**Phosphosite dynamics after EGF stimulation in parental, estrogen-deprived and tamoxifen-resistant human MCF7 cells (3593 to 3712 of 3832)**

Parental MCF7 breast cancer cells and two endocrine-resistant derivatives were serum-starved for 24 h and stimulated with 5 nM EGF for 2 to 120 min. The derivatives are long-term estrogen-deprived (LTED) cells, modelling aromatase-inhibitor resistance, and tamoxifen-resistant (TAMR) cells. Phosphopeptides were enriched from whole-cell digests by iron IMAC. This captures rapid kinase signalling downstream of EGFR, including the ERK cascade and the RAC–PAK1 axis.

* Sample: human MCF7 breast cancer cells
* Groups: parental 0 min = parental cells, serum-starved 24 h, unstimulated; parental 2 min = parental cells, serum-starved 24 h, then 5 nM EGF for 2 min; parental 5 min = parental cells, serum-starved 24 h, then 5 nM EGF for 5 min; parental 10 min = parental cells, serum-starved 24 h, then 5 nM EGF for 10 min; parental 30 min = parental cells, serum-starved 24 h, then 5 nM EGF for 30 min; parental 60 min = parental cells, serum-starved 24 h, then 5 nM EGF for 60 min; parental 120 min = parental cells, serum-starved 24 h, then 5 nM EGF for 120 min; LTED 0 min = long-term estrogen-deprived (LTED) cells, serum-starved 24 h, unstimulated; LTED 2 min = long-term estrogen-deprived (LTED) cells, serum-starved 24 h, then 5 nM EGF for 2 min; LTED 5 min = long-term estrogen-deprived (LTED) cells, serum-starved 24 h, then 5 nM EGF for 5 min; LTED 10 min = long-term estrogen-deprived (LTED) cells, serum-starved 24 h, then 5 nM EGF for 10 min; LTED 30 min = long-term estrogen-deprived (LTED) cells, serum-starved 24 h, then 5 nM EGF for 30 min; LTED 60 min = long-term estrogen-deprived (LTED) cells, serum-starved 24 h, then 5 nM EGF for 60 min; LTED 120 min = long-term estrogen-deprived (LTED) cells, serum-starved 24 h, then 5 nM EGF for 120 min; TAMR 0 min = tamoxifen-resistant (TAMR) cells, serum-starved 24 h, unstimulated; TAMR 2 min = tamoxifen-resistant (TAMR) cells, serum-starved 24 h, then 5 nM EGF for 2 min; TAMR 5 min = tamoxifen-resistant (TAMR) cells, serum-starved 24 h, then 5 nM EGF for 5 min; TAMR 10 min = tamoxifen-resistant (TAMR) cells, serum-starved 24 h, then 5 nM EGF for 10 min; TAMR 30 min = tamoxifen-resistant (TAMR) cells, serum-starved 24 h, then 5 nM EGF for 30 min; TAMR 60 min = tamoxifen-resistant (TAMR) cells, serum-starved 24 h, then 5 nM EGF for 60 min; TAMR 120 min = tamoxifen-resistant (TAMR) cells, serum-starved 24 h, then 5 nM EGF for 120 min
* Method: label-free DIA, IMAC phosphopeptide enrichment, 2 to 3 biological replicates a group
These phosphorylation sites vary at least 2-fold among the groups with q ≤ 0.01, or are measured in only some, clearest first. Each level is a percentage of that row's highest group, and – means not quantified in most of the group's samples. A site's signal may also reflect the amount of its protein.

gene,residue,accession,parental 0 min,parental 2 min,parental 5 min,parental 10 min,parental 30 min,parental 60 min,parental 120 min,LTED 0 min,LTED 2 min,LTED 5 min,LTED 10 min,LTED 30 min,LTED 60 min,LTED 120 min,TAMR 0 min,TAMR 2 min,TAMR 5 min,TAMR 10 min,TAMR 30 min,TAMR 60 min,TAMR 120 min
FRMD6,S497,Q96NE9,48,54,51,62,61,66,69,81,100,74,94,81,85,97,–,–,–,–,–,–,–
AKAP10,S52,O43572,94,96,88,73,87,100,99,74,62,70,61,65,64,74,74,33,33,–,40,43,53
WWC3,S687,Q9ULE0,37,41,40,45,41,37,38,64,49,52,46,58,63,52,74,67,72,93,78,88,100
CAD,T1833,P27708,59,92,87,100,52,–,–,–,–,35,–,–,40,–,–,–,–,–,–,–,–
EIF4G3,S232,O43432,93,100,89,91,94,94,91,83,97,91,91,86,84,91,50,37,45,40,44,55,54
CDK1,T161,P06493,45,36,44,39,42,48,38,42,36,37,33,40,38,40,89,98,49,78,100,89,83
UHRF1,S709,Q96T88,54,56,45,49,49,44,48,100,81,81,75,80,76,87,39,48,37,42,46,47,39
MGAT4A,S474,Q9UM21,–,–,–,–,–,–,–,99,75,100,88,98,89,–,55,47,50,44,50,47,48
EIF2AK3,S715,Q9NZJ5,50,58,79,83,55,43,56,71,93,100,67,71,49,69,33,61,100,80,56,31,42
CAMSAP2,S1313,Q08AD1,72,58,43,54,55,64,68,99,72,52,40,62,64,77,93,100,72,71,56,61,66
RAD18,S158,Q9NS91,50,33,47,39,44,57,60,69,88,71,71,68,94,100,61,44,35,55,55,43,43
DENND4A,S1015,Q7Z401,37,29,45,45,34,41,36,36,43,67,77,47,47,47,71,75,100,86,89,98,68
FNBP4,S508,Q8N3X1,49,40,50,52,56,48,55,40,35,37,34,36,34,31,76,100,69,78,80,77,95
CSDE1,S514,O75534,100,77,84,72,78,99,89,74,78,71,68,67,79,84,58,49,47,53,55,64,57
SHROOM3,S403,Q8TF72,–,–,–,–,–,–,–,–,–,–,–,–,–,–,–,64,100,73,37,–,–
KRT8,S43,P05787,96,98,100,83,92,88,97,65,56,55,56,52,62,61,63,58,47,55,50,56,61
DARS2,S242,Q6PI48,99,96,92,94,98,100,85,47,44,45,48,47,48,41,53,47,55,53,55,55,57
TRA2B,T201,P62995,61,53,48,50,54,46,54,47,43,44,44,38,37,44,100,72,63,75,72,78,76
REXO4,S419,Q9GZR2,75,79,66,45,45,40,60,45,29,32,47,38,31,32,89,77,100,71,99,85,83
PLEC,S1721,Q15149,55,40,52,54,45,47,53,90,88,98,92,66,91,84,86,99,100,76,91,69,69
CHAF1B,T503,Q13112,62,–,68,43,57,62,64,100,92,62,86,83,97,91,51,54,41,64,31,46,45
GEMIN5,S847,Q8TEQ6,28,50,100,–,47,50,57,–,–,–,–,–,–,–,80,78,69,36,68,75,50
RNF213,S2273,Q63HN8,65,64,57,51,44,63,67,45,31,43,41,39,42,33,79,66,83,100,79,72,91
WDFY3,T818,Q8IZQ1,91,91,78,89,84,97,100,68,79,89,61,97,79,75,–,33,51,39,–,–,–
RPSA,S43,P08865,37,37,34,34,38,39,36,93,87,82,89,91,89,100,86,89,74,73,76,79,78
REEP4,S152,Q9H6H4,66,61,59,71,69,58,73,89,77,83,78,85,96,100,46,49,42,39,47,50,49
SRRM2,S1382,Q9UQ35,66,65,56,51,61,66,71,41,31,44,42,45,51,50,89,68,63,80,85,100,86
LRBA,S1498,P50851,43,–,43,35,38,29,34,85,89,83,71,85,100,93,50,–,–,55,57,58,55
OTUD3,S224,Q5T2D3,39,44,54,55,83,50,40,33,31,38,50,64,52,42,40,60,52,100,91,87,61
RBBP8,S326,Q99708,–,–,–,–,–,–,–,–,35,–,–,31,–,100,–,–,–,–,–,–,–
HERC1,S2720,Q15751,100,79,92,71,73,81,82,73,67,69,69,56,54,62,56,68,70,70,43,45,61
MAP4K5,S335,Q9Y4K4,34,34,40,34,31,37,34,64,80,100,69,87,83,70,49,52,60,48,51,55,52
ANKS1A,S647,Q92625,67,63,60,62,62,62,67,68,54,57,54,64,59,64,95,54,48,88,81,100,95
ANKRD17,S2067,O75179,100,98,86,87,91,85,91,48,47,45,44,45,47,47,51,31,32,48,46,50,46
MCF2L,S620,O15068,–,–,–,–,–,–,–,39,38,49,62,85,100,53,–,38,36,32,41,57,38
ACIN1,S838,Q9UKV3,52,58,57,50,53,55,58,55,57,50,52,49,41,50,100,88,82,90,74,82,89
BASP1,T36 and/or S40,P80723,100,85,–,–,–,87,–,70,59,59,60,33,66,61,–,51,55,66,73,66,73
CBARP,S133,Q8N350,63,42,67,64,73,53,64,80,84,86,86,77,80,100,58,75,88,36,38,44,72
OGA,S505,O60502,85,68,83,100,86,92,88,44,42,32,47,41,44,63,71,50,51,94,62,68,96
PALM3,S420,A6NDB9,68,55,60,63,59,64,54,86,91,97,63,83,100,63,39,41,56,48,30,29,45
MKI67,S507,P46013,41,38,54,47,50,48,37,42,44,67,72,49,48,51,45,84,99,100,65,53,40
GLCCI1,S79,Q86VQ1,–,–,42,30,37,41,40,93,100,69,81,64,84,92,–,–,–,–,–,–,–
SF3B1,T303,O75533,90,49,62,76,73,73,79,48,41,38,47,45,41,36,96,70,62,87,84,100,99
GSS,S415,P48637,82,84,80,72,75,81,85,100,90,96,98,97,97,98,36,35,42,50,42,48,49
TACC2,S2512,O95359,91,96,100,86,93,87,87,68,–,60,47,65,70,67,46,42,–,39,45,47,52
SUPT20H,S296,Q8NEM7,83,56,68,70,88,66,80,47,–,58,32,47,56,–,64,99,90,70,83,74,100
RANBP2,S788,P49792,–,45,39,50,40,–,–,56,–,46,39,49,46,51,100,85,75,90,82,99,96
STK39,S385,Q9UEW8,37,36,36,35,42,37,39,48,45,47,45,47,43,43,81,100,72,87,87,96,95
LMO7,S276,Q8WWI1,48,42,51,38,43,38,33,84,73,81,60,73,70,68,100,86,68,72,89,96,100
WDR48,S335,Q8TAF3,39,35,34,38,52,48,50,81,79,69,77,72,82,72,72,100,68,64,65,73,73
PEX14,S282,O75381,52,50,51,48,51,53,54,55,47,51,43,50,52,50,97,92,88,86,97,84,100
LYSMD1,Y24,Q96S90,67,57,53,62,64,69,76,–,–,–,–,30,–,–,–,57,–,–,–,100,81
HTATSF1,S494,O43719,39,39,36,35,40,39,44,74,64,69,62,66,61,70,100,100,66,83,80,93,87
MKI67,T1393,P46013,–,–,–,–,–,–,–,31,42,37,43,38,35,–,–,78,100,64,70,–,–
LMNB1,S210,P20700,61,45,36,46,45,43,50,92,76,68,72,85,80,79,94,77,82,80,84,100,93
MYO6,S267,Q9UM54,47,45,52,42,47,46,48,81,100,81,84,84,–,91,82,64,61,59,60,67,70
DIAPH1,S22,O60610,58,60,51,52,61,58,51,56,47,49,51,56,54,58,97,100,83,80,83,86,83
SYTL2,S316,Q9HCH5,32,–,–,–,–,–,–,100,–,75,52,66,71,76,47,70,76,–,–,31,41
PKD2,S812,Q13563,77,99,87,79,92,79,92,91,100,94,99,94,79,100,48,50,44,41,47,54,47
RAB21,S143,Q9UL25,52,–,–,–,–,49,–,100,85,79,85,70,87,79,–,47,65,35,57,43,59
PUF60,S244,Q9UHX1,70,63,67,59,63,71,69,47,59,45,50,59,50,64,98,88,70,88,79,87,100
HDGFL3,S162,Q9Y3E1,45,31,53,49,48,56,73,94,100,82,78,77,80,72,55,50,54,43,52,45,42
SRCIN1,S45,Q9C0H9,81,91,78,86,96,93,97,86,98,100,72,87,73,94,55,53,39,40,42,36,38
GSE1,S1101,Q14687,95,100,84,89,95,89,94,68,64,63,56,44,54,58,88,76,68,82,80,82,87
TPI1,S21,P60174,61,57,53,49,47,54,51,42,41,37,39,33,37,40,100,72,72,91,88,89,90
RTN4,S181,Q9NQC3,80,77,71,75,79,79,77,90,83,81,77,86,81,100,62,62,56,47,49,52,50
PPIP5K1,S987,Q6PFW1,93,87,73,79,88,89,70,100,96,83,69,69,61,77,75,30,59,60,58,65,68
KIAA1671,S284,Q9BY89,34,36,50,37,41,40,36,45,70,94,65,60,60,49,61,86,100,71,69,60,52
NCOR1,S1472,O75376,97,96,97,100,98,90,81,33,36,44,49,47,41,34,33,41,51,63,53,34,33
RIOK2,S442,Q9BVS4,85,94,91,82,97,94,96,59,46,–,51,–,–,58,100,89,80,80,89,–,85
FAM234A,S21,Q9H0X4,100,87,83,87,91,89,92,89,86,75,69,73,70,76,89,46,40,74,65,69,82
CHAF1A,S873,Q13111,49,55,52,56,42,49,49,87,87,85,90,84,79,100,43,72,70,66,64,45,36
BCLAF1,S690,Q9NYF8,32,37,47,54,48,49,40,54,58,60,77,95,72,66,70,94,100,93,96,94,61
MAST2,S290,Q6P0Q8,71,62,64,79,87,72,85,85,100,90,99,90,85,65,44,33,42,37,47,41,49
ISCU,S29,Q9H1K1,61,68,58,52,64,68,57,51,46,48,51,49,54,57,100,82,78,87,89,100,93
LRRFIP1,S618,Q32MZ4,–,–,–,–,–,–,–,51,52,57,67,60,66,44,55,58,100,95,89,76,54
SYNJ1,S1565,O43426,88,77,85,93,100,95,90,75,85,78,81,98,95,99,49,48,54,58,64,62,65
OGFR,S349,Q9NZT2,91,93,92,82,99,100,94,45,47,47,47,51,49,53,85,73,85,85,90,87,81
KMT2A,S153,Q03164,52,53,48,47,41,38,48,51,43,57,32,58,40,39,91,95,64,81,100,85,97
HOOK3,S707,Q86VS8,–,–,–,–,–,–,–,42,55,100,81,65,60,54,–,–,–,–,–,–,–
OTUD5,S452,Q96G74,92,90,83,85,80,81,100,71,52,59,50,50,53,62,–,51,46,–,41,–,–
CDK16,S110,Q00536,49,–,35,38,37,–,41,–,55,57,–,–,–,–,91,72,84,94,100,–,–
EPS15L1,S108,Q9UBC2,100,83,83,82,84,86,84,85,77,72,60,77,68,77,57,49,47,53,61,62,55
AFF4,S1055,Q9UHB7,63,63,63,83,72,52,62,40,35,43,51,43,36,41,79,77,93,100,88,88,75
SRSF3,T70,P84103,65,–,58,37,48,56,53,62,–,57,57,58,70,63,61,99,81,81,98,100,99
UVRAG,S498,Q9P2Y5,84,69,75,100,100,91,81,55,49,48,44,46,53,62,56,36,43,47,53,50,60
ZC3H3,S408,Q8IXZ2,52,57,57,100,86,77,62,38,50,61,51,81,49,61,42,33,45,58,61,67,47
FHIP1B,S859,Q8N612,68,73,66,51,63,65,65,66,61,61,43,52,39,62,100,94,74,85,57,74,83
BRSK2,S520,Q8IWQ3,–,–,–,–,–,–,–,37,31,37,44,65,58,34,66,100,86,83,82,70,61
RNF19A,S284,Q9NV58,–,34,–,–,33,–,39,84,–,86,100,92,91,75,–,–,–,–,–,–,–
TFAM,S177,Q00059,100,99,91,89,97,100,82,68,53,64,49,62,60,75,71,66,65,57,71,59,62
EPS15,S796,P42566,57,58,63,81,68,55,50,47,55,65,92,88,76,75,86,72,66,100,86,80,66
MAP3K1,S923,Q13233,100,72,66,90,–,99,91,84,–,86,–,86,–,–,–,–,–,–,40,36,37
CBARP,S328,Q8N350,75,92,77,86,84,96,85,98,94,93,82,88,86,100,51,36,39,50,47,50,57
USP13,T122,Q92995,69,86,68,75,78,75,78,56,54,47,45,48,55,59,91,85,75,82,77,92,100
PTPN13,S1033,Q12923,50,59,45,42,–,–,56,83,100,88,90,76,98,94,–,40,–,–,33,–,–
TCEAL3,S121,Q969E4,51,55,55,49,55,55,53,57,54,61,51,57,52,54,100,100,96,85,82,80,81
PI4KB,S511,Q9UBF8,100,88,72,75,81,91,91,60,47,49,43,50,45,53,84,73,50,67,62,67,85
SEC16A,T2054,O15027,45,43,65,72,58,37,42,38,44,70,85,91,77,47,33,39,100,100,84,66,–
NLRX1,S600,Q86UT6,89,94,77,100,82,91,88,–,–,–,–,–,–,–,61,43,100,63,82,92,60
RAPGEF6,S138,Q8TEU7,71,71,50,80,75,88,93,40,40,36,34,37,46,48,80,88,100,61,85,52,64
LLGL2,S847,Q6P1M3,–,–,–,–,–,–,–,45,43,80,54,100,–,57,–,–,–,–,–,–,–
ALS2,S1335,Q96Q42,86,94,90,90,100,87,88,83,88,87,87,90,81,79,58,49,49,47,46,58,52
TK1,S231,P04183,65,79,79,64,65,80,81,100,92,92,93,97,88,98,57,63,49,50,49,33,43
SSH3,S37,Q8TE77,75,78,85,78,94,100,97,86,92,83,91,88,95,70,51,41,46,34,43,41,41
BLTP3A,S758,Q6BDS2,35,48,45,51,59,47,32,43,42,48,72,85,85,66,57,66,66,68,100,69,53
CIC,S1405,Q96RK0,40,39,56,68,43,42,39,46,44,66,76,60,49,45,54,54,89,100,84,68,56
SLC39A11,S125,Q8N1S5,82,63,74,55,61,64,–,–,–,–,–,35,–,–,88,100,89,81,77,62,73
AFF4,S487,Q9UHB7,61,63,55,60,63,66,54,41,41,37,40,39,37,35,100,65,83,88,85,95,88
DKC1,S21,O60832,51,48,43,42,43,42,42,84,83,80,82,71,77,78,87,97,100,56,60,53,51
MCRIP2,S80,Q9BUT9,97,88,87,100,80,95,79,–,48,44,48,48,46,44,–,–,–,–,–,–,–
PCM1,S861,Q15154,74,73,79,59,68,72,69,100,73,83,82,89,92,91,51,49,42,43,40,47,36
BOD1L1,S482,Q8NFC6,47,49,38,50,56,33,41,51,49,54,55,66,57,48,65,56,74,76,97,100,79
NFRKB,S298,Q6P4R8,51,44,42,43,39,44,47,78,73,63,69,63,67,100,91,96,90,76,79,86,81
PEAK1,S1217,Q9H792,83,86,80,77,95,100,90,70,66,54,52,66,63,79,58,40,37,37,52,58,66
WAC,S53,Q9BTA9,92,87,82,79,95,90,90,51,49,53,60,57,51,50,100,78,69,70,72,72,74
TERF2IP,S36,Q9NYB0,60,52,51,45,47,50,46,100,92,92,73,88,86,81,51,53,48,48,46,43,41
MYO5A,S1118,Q9Y4I1,–,–,–,–,–,–,–,47,68,49,53,72,74,100,–,–,–,–,–,–,–
PHF8,S120,Q9UPP1,100,93,90,84,90,82,89,–,–,–,70,60,–,64,–,51,56,–,34,41,50
ATN1,S645,P54259,60,60,57,56,56,52,58,46,48,44,45,44,39,46,100,70,83,85,82,93,94